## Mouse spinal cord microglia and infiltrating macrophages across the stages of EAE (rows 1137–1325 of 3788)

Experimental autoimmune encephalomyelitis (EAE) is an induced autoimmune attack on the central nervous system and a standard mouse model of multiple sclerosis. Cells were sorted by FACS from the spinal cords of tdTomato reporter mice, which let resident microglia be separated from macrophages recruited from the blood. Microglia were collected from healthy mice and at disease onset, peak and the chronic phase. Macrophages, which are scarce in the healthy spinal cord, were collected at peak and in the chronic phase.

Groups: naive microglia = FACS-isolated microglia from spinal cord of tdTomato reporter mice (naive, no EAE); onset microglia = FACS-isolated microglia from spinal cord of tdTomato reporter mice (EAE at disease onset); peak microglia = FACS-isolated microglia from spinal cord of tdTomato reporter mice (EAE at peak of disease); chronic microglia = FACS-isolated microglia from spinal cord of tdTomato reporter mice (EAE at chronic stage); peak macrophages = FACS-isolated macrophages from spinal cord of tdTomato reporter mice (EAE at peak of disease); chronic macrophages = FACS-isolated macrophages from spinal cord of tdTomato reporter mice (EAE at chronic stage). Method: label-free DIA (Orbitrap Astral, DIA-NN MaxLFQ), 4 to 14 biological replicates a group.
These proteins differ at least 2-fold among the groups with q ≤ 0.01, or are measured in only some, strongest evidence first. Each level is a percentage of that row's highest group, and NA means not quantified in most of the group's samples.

| gene name | protein name | naive microglia | onset microglia | peak microglia | chronic microglia | peak macrophages | chronic macrophages |
| --- | --- | --- | --- | --- | --- | --- | --- |
| Tbc1d2 | TBC1 domain family member 2A | NA | NA | 23 | NA | 100 | 46 |
| Arpin | Arpin | NA | NA | NA | 20 | 100 | 59 |
| Mrc1 | Macrophage mannose receptor 1 | 100 | 39 | 12 | 19 | 13 | 28 |
| Snrpa | U1 small nuclear ribonucleoprotein A | 83 | 100 | 55 | 79 | 42 | 39 |
| Kifc1 | Kinesin-like protein KIFC1 | 33 | 34 | 100 | 42 | 86 | 83 |
| Crybg3 | Beta/gamma crystallin domain-containing protein 3 | 35 | 40 | 62 | 42 | 100 | 80 |
| Ctsl | Procathepsin L | 90 | 87 | 92 | 100 | 36 | 28 |
| Cfp | Properdin | NA | NA | 19 | NA | 100 | 84 |
| Tmem71 | Transmembrane protein 71 | 81 | 69 | 17 | 24 | 46 | 100 |
| Pccb | Propionyl-CoA carboxylase beta chain, mitochondrial | 99 | 100 | 64 | 95 | 32 | 66 |
| Ralgapa1 | Ral GTPase-activating protein subunit alpha-1 | 46 | 40 | 63 | 57 | 95 | 100 |
| Dera | Deoxyribose-phosphate aldolase | 37 | 39 | 54 | 51 | 85 | 100 |
| Wbp11 | WW domain-binding protein 11 | 76 | 100 | 38 | 33 | 25 | 78 |
| Dpp6 | A-type potassium channel modulatory protein DPP6 | 100 | 81 | 95 | 89 | 28 | 28 |
| Fkbp9 | Peptidyl-prolyl cis-trans isomerase FKBP9 | 100 | 100 | 68 | 61 | 19 | NA |
| Ralgapb | Ral GTPase-activating protein subunit beta | 42 | 41 | 49 | 49 | 87 | 100 |
| Atp11a | Phospholipid-transporting ATPase IH | 31 | 26 | 37 | 33 | 100 | 62 |
| Inpp5b | Type II inositol 1,4,5-trisphosphate 5-phosphatase | 47 | 44 | 57 | 51 | 100 | 93 |
| Chaf1b | Chromatin assembly factor 1 subunit B | NA | NA | 100 | 17 | 51 | 96 |
| Irf8 | Interferon regulatory factor 8 | 94 | 100 | 48 | 67 | 32 | 42 |
| Actr3b | Actin-related protein 3B | 23 | 34 | 26 | 100 | NA | NA |
| Actr3 | Actin-related protein 3 | 46 | 46 | 56 | 55 | 85 | 100 |
| Mtarc2 | Mitochondrial amidoxime reducing component 2 | 91 | 100 | 75 | 86 | 35 | 54 |
| Eps15 | Epidermal growth factor receptor substrate 15 | 46 | 31 | 53 | 36 | 100 | 83 |
| Limk1 | LIM domain kinase 1 | 100 | 92 | 89 | 97 | 43 | 62 |
| Trim3 | Tripartite motif-containing protein 3 | 100 | 92 | 35 | 47 | 36 | 50 |
| Cemip2 | Cell surface hyaluronidase | 27 | 29 | 29 | 24 | 100 | 60 |
| Atp1a1 | Sodium/potassium-transporting ATPase subunit alpha-1 | 47 | 48 | 56 | 45 | 87 | 100 |
| Ets1 | Protein C-ets-1 | 90 | 100 | 18 | 21 | NA | NA |
| Hectd3 | E3 ubiquitin-protein ligase HECTD3 | 46 | 41 | 50 | 42 | 82 | 100 |
| Hcfc1 | Host cell factor 1 | 87 | 100 | 38 | 50 | 45 | 62 |
| Lgi3 | Leucine-rich repeat LGI family member 3 | 100 | 86 | 81 | 70 | 43 | 28 |
| Idh1 | Isocitrate dehydrogenase [NADP] cytoplasmic | 57 | 52 | 36 | 44 | 100 | 98 |
| Atg2a | Autophagy-related protein 2 homolog A | 35 | 30 | 62 | 43 | 100 | 86 |
| Riox1 | Ribosomal oxygenase 1 | 72 | 100 | 51 | 48 | 34 | 34 |
| Naxe | NAD(P)H-hydrate epimerase | 55 | 59 | 50 | 100 | 56 | 27 |
| Tcp1 | T-complex protein 1 subunit alpha | 44 | 45 | 46 | 41 | 60 | 100 |
| Tapbpl | Tapasin-related protein | 38 | 40 | 94 | 100 | 86 | 81 |
| Dpp9 | Dipeptidyl peptidase 9 | 45 | 45 | 55 | 50 | 70 | 100 |
| Cacnb3 | Voltage-dependent L-type calcium channel subunit beta-3 | 34 | NA | 19 | 24 | 100 | 51 |
| Comtd1 | Catechol O-methyltransferase domain-containing protein 1 | 100 | 95 | 48 | 68 | 26 | 35 |
| Tax1bp1 | Tax1-binding protein 1 homolog | 41 | 38 | 56 | 44 | 100 | 70 |
| Ttc27 | Tetratricopeptide repeat protein 27 | 45 | 36 | 89 | 58 | 100 | 86 |
| Erlin2 | Erlin-2 | 100 | 95 | 59 | 69 | 40 | 49 |
| Atp1b1 | Sodium/potassium-transporting ATPase subunit beta-1 | 100 | 78 | 86 | 82 | 28 | 29 |
| Nop58 | Nucleolar protein 58 | 77 | 100 | 51 | 59 | 36 | 51 |
| Mpst | 3-mercaptopyruvate sulfurtransferase | 42 | 47 | 56 | 100 | 49 | 28 |
| Chd2 | Chromodomain-helicase-DNA-binding protein 2 | 84 | 100 | 45 | 59 | 40 | 43 |
| Slc7a8 | Large neutral amino acids transporter small subunit 2 | 96 | 96 | 100 | 99 | 50 | 36 |
| Hnrnpu | Heterogeneous nuclear ribonucleoprotein U | 73 | 100 | 30 | 42 | 30 | 57 |
| Icam1 | Intercellular adhesion molecule 1 | 38 | 37 | 75 | 68 | 100 | 97 |
| Usb1 | U6 snRNA phosphodiesterase 1 | 25 | NA | 44 | 40 | 100 | 72 |
| Fkbp5 | Peptidyl-prolyl cis-trans isomerase FKBP5 | 78 | 100 | 58 | 58 | 39 | 39 |
| Cpe | Carboxypeptidase E | 90 | 100 | 57 | 69 | 19 | 31 |
| Gmpr2 | GMP reductase 2 | 95 | 100 | 58 | 74 | 40 | 48 |
| Hsph1 | Heat shock protein 105 kDa | 51 | 41 | 73 | 47 | 82 | 100 |
| Accs | 1-aminocyclopropane-1-carboxylate synthase-like protein 1 | 88 | 91 | 65 | 100 | 42 | 46 |
| Rmnd1 | Required for meiotic nuclear division protein 1 homolog | 100 | 83 | 71 | 96 | 38 | 53 |
| Creld2 | Protein disulfide isomerase Creld2 | 30 | 30 | 100 | 53 | 71 | 59 |
| Denr | Density-regulated protein | 58 | 59 | 91 | 100 | 48 | 38 |
| Pygm | Glycogen phosphorylase, muscle form | 100 | 54 | 52 | 31 | 19 | 19 |
| Arhgef37 | Rho guanine nucleotide exchange factor 37 | NA | NA | 13 | NA | 100 | 49 |
| Slc44a2 | Choline transporter-like protein 2 | 71 | 70 | 35 | 53 | 68 | 100 |
| Rab44 | Ras-related protein Rab-44 | NA | NA | 19 | NA | 100 | 84 |
| Akap8l | A-kinase anchor protein 8-like | 100 | 88 | 49 | 90 | 42 | 39 |
| Hk2 | Hexokinase-2 | 100 | 97 | 76 | 93 | 49 | 49 |
| Mtm1 | Myotubularin | 45 | 39 | 54 | 57 | 100 | 90 |
| Fads1 | Acyl-CoA (8-3)-desaturase | 77 | 92 | 100 | 64 | 31 | 43 |
| Dnase1l1 | Deoxyribonuclease-1-like 1 | NA | NA | 43 | 26 | 100 | 90 |
| Dapp1 | Dual adapter for phosphotyrosine and 3-phosphotyrosine and 3-phosphoinositide | 70 | 68 | 38 | 36 | 58 | 100 |
| Mcat | Malonyl-CoA-acyl carrier protein transacylase, mitochondrial | 51 | 43 | 82 | 100 | 56 | 35 |
| Rcn1 | Reticulocalbin-1 | 67 | 59 | 100 | 69 | 26 | 45 |
| P01634 | Ig kappa chain V-V region MOPC 21 | 31 | 32 | 28 | 38 | 58 | 100 |
| Gm2a | Ganglioside GM2 activator | 23 | 22 | 56 | 82 | 100 | 84 |
| Mtmr3 | Phosphatidylinositol-3,5-bisphosphate 3-phosphatase MTMR3 | 47 | 42 | 59 | 52 | 94 | 100 |
| Echdc1 | Ethylmalonyl-CoA decarboxylase | 100 | 92 | 60 | 77 | 45 | 44 |
| Ilf2 | Interleukin enhancer-binding factor 2 | 92 | 100 | 56 | 77 | 40 | 51 |
| Pklr | Pyruvate kinase PKLR | 100 | 58 | 58 | 77 | 20 | 44 |
| Thnsl1 | Threonine synthase-like 1 | 98 | 100 | 61 | 86 | 29 | 43 |
| Mto1 | 5-taurinomethyluridine-[tRNA] synthase subunit MTO1, mitochondrial | 81 | 78 | 84 | 100 | 37 | 49 |
| Ubr4 | E3 ubiquitin-protein ligase UBR4 | 49 | 47 | 73 | 69 | 93 | 100 |
| Lilrb4a | Leukocyte immunoglobulin-like receptor subfamily B member 4A | NA | NA | 42 | 25 | 100 | 78 |
| Ccdc69 | Coiled-coil domain-containing protein 69 | NA | NA | 32 | 24 | 100 | 98 |
| Ublcp1 | Ubiquitin-like domain-containing CTD phosphatase 1 | 81 | 100 | 57 | 67 | 36 | 46 |
| Ddx17 | Probable ATP-dependent RNA helicase DDX17 | 79 | 100 | 56 | 80 | 51 | 39 |
| Syne1 | Nesprin-1 | NA | NA | 25 | 21 | 38 | 100 |
| Rprd1a | Regulation of nuclear pre-mRNA domain-containing protein 1A | 100 | 100 | 68 | 87 | 44 | 30 |
| Nr1h2 | Oxysterols receptor LXR-beta | 74 | 100 | 54 | 70 | 35 | 39 |
| Grb2 | Growth factor receptor-bound protein 2 | 23 | 23 | 61 | 46 | 100 | 38 |
| Lztfl1 | Leucine zipper transcription factor-like protein 1 | 21 | 21 | 40 | 33 | 100 | 35 |
| Acss1 | Acetyl-coenzyme A synthetase 2-like, mitochondrial | 78 | 82 | 93 | 100 | 30 | 58 |
| Rcn3 | Reticulocalbin-3 | 100 | 34 | 18 | 17 | 28 | 68 |
| Sntb2 | Beta-2-syntrophin | 36 | 39 | 41 | 40 | 100 | 80 |
| Zfr | Zinc finger RNA-binding protein | 96 | 100 | 40 | 49 | 35 | 48 |
| Pfkl | ATP-dependent 6-phosphofructokinase, liver type | 39 | 38 | 59 | 77 | 98 | 100 |
| Gstm1 | Glutathione S-transferase Mu 1 | 24 | 18 | 27 | 28 | 100 | 39 |
| Osbp | Oxysterol-binding protein 1 | 62 | 46 | 61 | 60 | 96 | 100 |
| Rnf149 | E3 ubiquitin-protein ligase RNF149 | NA | NA | 38 | 23 | 100 | 39 |
| Bak1 | Bcl-2 homologous antagonist/killer | 40 | 38 | 87 | 96 | 78 | 100 |
| Dync1i2 | Cytoplasmic dynein 1 intermediate chain 2 | 57 | 52 | 50 | 45 | 64 | 100 |
| Ssbp2 | Single-stranded DNA-binding protein 2 | 100 | 88 | 59 | 72 | 28 | NA |
| Trim21 | E3 ubiquitin-protein ligase TRIM21 | 33 | 37 | 77 | 56 | 100 | 72 |
| Ggta1 | N-acetyllactosaminide alpha-1,3-galactosyltransferase | NA | 23 | 27 | 27 | 100 | 46 |
| Hells | Lymphocyte-specific helicase | 25 | NA | 100 | 23 | 69 | 61 |
| Myo1f | Unconventional myosin-If | 63 | 60 | 47 | 57 | 74 | 100 |
| Smarcd1 | SWI/SNF-related matrix-associated actin-dependent regulator of chromatin subfamily D member 1 | 82 | 100 | 47 | 51 | 40 | 38 |
| Khk | Ketohexokinase | 100 | 88 | 47 | 77 | 31 | 41 |
| Jarid2 | Protein Jumonji | 33 | 38 | 35 | 29 | 100 | 78 |
| Ric8a | Chaperone Ric-8A | 59 | 51 | 48 | 46 | 62 | 100 |
| Larp7 | La-related protein 7 | 71 | 100 | 43 | 51 | 32 | 50 |
| Cass4 | Cas scaffolding protein family member 4 | 83 | 60 | 42 | 29 | 61 | 100 |
| Lrrfip2 | Leucine-rich repeat flightless-interacting protein 2 | NA | NA | 36 | 26 | 100 | 69 |
| Rbmxl1 | RNA binding motif protein, X-linked-like-1 | 81 | 100 | 52 | 57 | 43 | 36 |
| Usp48 | Ubiquitin carboxyl-terminal hydrolase 48 | 94 | 100 | 51 | 57 | 38 | 46 |
| Hmox2 | Heme oxygenase 2 | 100 | 99 | 94 | 85 | 49 | 42 |
| Pbk | Lymphokine-activated killer T-cell-originated protein kinase | 10 | 8 | 100 | 13 | 10 | 9 |
| Epg5 | Ectopic P granules protein 5 homolog | 36 | 33 | 88 | 49 | 100 | 74 |
| Zmym3 | Zinc finger MYM-type protein 3 | 100 | 93 | 49 | 60 | 30 | 34 |
| Kdm2b | Lysine-specific demethylase 2B | 100 | 89 | 52 | 61 | 33 | 42 |
| Riok1 | Serine/threonine-protein kinase RIO1 | 42 | 42 | 89 | 62 | 83 | 100 |
| Pi4ka | Phosphatidylinositol 4-kinase alpha | 52 | 50 | 56 | 53 | 96 | 100 |
| Fhip2a | FHF complex subunit HOOK interacting protein 2A | 39 | 40 | 60 | 53 | 100 | 79 |
| Cdkal1 | Threonylcarbamoyladenosine tRNA methylthiotransferase | 98 | 100 | 96 | 94 | 49 | 62 |
| Slc4a7 | Sodium bicarbonate cotransporter 3 | 63 | 46 | 49 | 41 | 76 | 100 |
| Pcca | Propionyl-CoA carboxylase alpha chain, mitochondrial | 100 | 96 | 73 | 98 | 37 | 61 |
| Acot9 | Acyl-coenzyme A thioesterase 9, mitochondrial | 39 | 41 | 61 | 100 | 49 | 66 |
| Mlx | Max-like protein X | 75 | 100 | 72 | 73 | 33 | NA |
| Nemf | Ribosome quality control complex subunit NEMF | 45 | 50 | 62 | 53 | 82 | 100 |
| Pitpnc1 | Cytoplasmic phosphatidylinositol transfer protein 1 | 82 | 85 | 71 | 100 | 44 | 43 |
| Tor3a | Torsin-3A | 38 | 50 | 100 | 71 | 49 | 48 |
| Sbno2 | Protein strawberry notch homolog 2 | 38 | 40 | 61 | 43 | 100 | 90 |
| Ipo4 | Importin-4 | 46 | 50 | 100 | 61 | 81 | 98 |
| Mbp | Myelin basic protein | 16 | 23 | 68 | 100 | 78 | 31 |
| Baz1a | Bromodomain adjacent to zinc finger domain protein 1A | 62 | 74 | 64 | 44 | 99 | 100 |
| Pcnt | Pericentrin | 100 | 94 | 41 | 53 | 42 | 49 |
| Ociad1 | OCIA domain-containing protein 1 | 89 | 74 | 85 | 100 | 66 | 41 |
| Tgfbr2 | TGF-beta receptor type-2 | 91 | 76 | 100 | 100 | 45 | 50 |
| Dbn1 | Drebrin | NA | 25 | NA | 26 | 81 | 100 |
| Soat1 | Sterol O-acyltransferase 1 | 35 | 41 | 70 | 82 | 77 | 100 |
| Sptan1 | Spectrin alpha chain, non-erythrocytic 1 | 34 | 29 | 47 | 33 | 100 | 86 |
| Acadm | Medium-chain specific acyl-CoA dehydrogenase, mitochondrial | 62 | 64 | 61 | 100 | 65 | 37 |
| Mink1 | Misshapen-like kinase 1 | 46 | 49 | 44 | 45 | 75 | 100 |
| Pdia4 | Protein disulfide-isomerase A4 | 33 | 35 | 100 | 61 | 66 | 47 |
| Ctc1 | CST complex subunit CTC1 | 81 | 100 | 55 | 64 | 37 | 50 |
| Dock4 | Dedicator of cytokinesis protein 4 | 100 | 93 | 68 | 69 | 45 | 56 |
| Madd | MAP kinase-activating death domain protein | 59 | 49 | 55 | 43 | 81 | 100 |
| Sh3bp2 | SH3 domain-binding protein 2 | 35 | 35 | 49 | 45 | 100 | 87 |
| Rassf1 | Ras association domain-containing protein 1 | NA | NA | 45 | 25 | 100 | 65 |
| Pxn | Paxillin | 51 | 42 | 49 | 33 | 100 | 65 |
| Dcaf1 | DDB1- and CUL4-associated factor 1 | 100 | 83 | 36 | 48 | 71 | 63 |
| Hpcal1 | Hippocalcin-like protein 1 | 18 | 26 | 51 | 44 | 100 | 40 |
| Slc6a11 | Sodium- and chloride-dependent GABA transporter 3 | 100 | 78 | 86 | 76 | 17 | 20 |
| Hmox1 | Heme oxygenase 1 | 23 | 25 | 70 | 71 | 100 | 29 |
| Fbxo22 | F-box only protein 22 | 82 | 100 | 37 | 56 | 38 | 50 |
| Tbpl1 | TATA box-binding protein-like 1 | 91 | 100 | 53 | 55 | 36 | 49 |
| Ogfr | Opioid growth factor receptor | 33 | 36 | 97 | 63 | 100 | 82 |
| Ndufb11 | NADH dehydrogenase [ubiquinone] 1 beta subcomplex subunit 11, mitochondrial | 59 | 51 | 98 | 100 | 75 | 35 |
| Ubl3 | Ubiquitin-like protein 3 | 45 | 51 | 47 | 64 | 95 | 100 |
| Arpc3 | Actin-related protein 2/3 complex subunit 3 | 25 | 25 | 52 | 47 | 100 | 51 |
| Kat8 | Histone acetyltransferase KAT8 | 75 | 100 | 41 | 54 | 37 | 42 |
| Decr1 | 2,4-dienoyl-CoA reductase [(3E)-enoyl-CoA-producing], mitochondrial | 89 | 89 | 75 | 100 | 36 | 54 |
| Mthfr | Methylenetetrahydrofolate reductase (NADPH) | 36 | 32 | 78 | 100 | 89 | 68 |
| Hnrnph2 | Heterogeneous nuclear ribonucleoprotein H2 | 89 | 100 | 34 | 56 | 33 | 39 |
| Gpr108 | Protein GPR108 | 35 | 30 | 70 | 52 | 100 | 91 |
| Zmiz1 | Zinc finger MIZ domain-containing protein 1 | 84 | 100 | 72 | 94 | 44 | 34 |
| Ranbp1 | Ran-specific GTPase-activating protein | 34 | 35 | 82 | 65 | 100 | 69 |
| Appl1 | DCC-interacting protein 13-alpha | 76 | 63 | 49 | 55 | 93 | 100 |
| Casp6 | Caspase-6 | 52 | 53 | 48 | 63 | 92 | 100 |
| Rpl35 | Large ribosomal subunit protein uL29 | 20 | 27 | 76 | 48 | 100 | 34 |
| Cpd | Carboxypeptidase D | 51 | 41 | 100 | 79 | 49 | 38 |
| Sfxn5 | Sideroflexin-5 | 91 | 100 | 96 | 91 | 23 | 22 |
| Ddx39a | ATP-dependent RNA helicase DDX39A | 44 | 45 | 63 | 42 | 64 | 100 |
| Pdlim4 | PDZ and LIM domain protein 4 | 91 | 100 | 61 | 72 | 39 | 38 |
| Bnip2 | BCL2/adenovirus E1B 19 kDa protein-interacting protein 2 | 29 | 28 | 74 | 46 | 100 | 66 |
| Exosc10 | Exosome complex component 10 | 90 | 100 | 50 | 51 | 38 | 44 |
| Prdx5 | Peroxiredoxin-5, mitochondrial | 21 | 22 | 50 | 52 | 100 | 24 |
| Irf7 | Interferon regulatory factor 7 | NA | NA | 36 | 20 | 100 | 63 |
| Hykk | Hydroxylysine kinase | 95 | 100 | 32 | 50 | NA | NA |
| Stk38 | Serine/threonine-protein kinase 38 | 47 | 51 | 56 | 57 | 89 | 100 |
| Scamp2 | Secretory carrier-associated membrane protein 2 | 100 | 90 | 83 | 98 | 38 | 57 |
| Traf1 | TNF receptor-associated factor 1 | NA | NA | 23 | NA | 100 | 77 |
| Impdh2 | Inosine-5'-monophosphate dehydrogenase 2 | 35 | 33 | 61 | 42 | 100 | 55 |
| Mpz | Myelin protein P0 | 71 | 83 | 100 | 89 | 29 | 23 |
| Exosc2 | Exosome complex component RRP4 | 85 | 100 | 41 | 51 | 33 | 52 |
| D8Ertd738e | Leydig cell tumor 10 kDa protein homolog | 70 | 100 | 34 | 69 | 58 | 29 |
| Cbr3 | Carbonyl reductase [NADPH] 3 | 68 | 63 | 63 | 100 | 30 | 43 |
| Abcb6 | ATP-binding cassette sub-family B member 6 | 97 | 87 | 97 | 100 | 35 | 39 |
| Bphl | Serine hydrolase BPHL | 63 | 64 | 67 | 100 | 75 | 37 |
| Alas1 | 5-aminolevulinate synthase, non-specific, mitochondrial | 29 | 28 | 43 | 39 | 100 | 47 |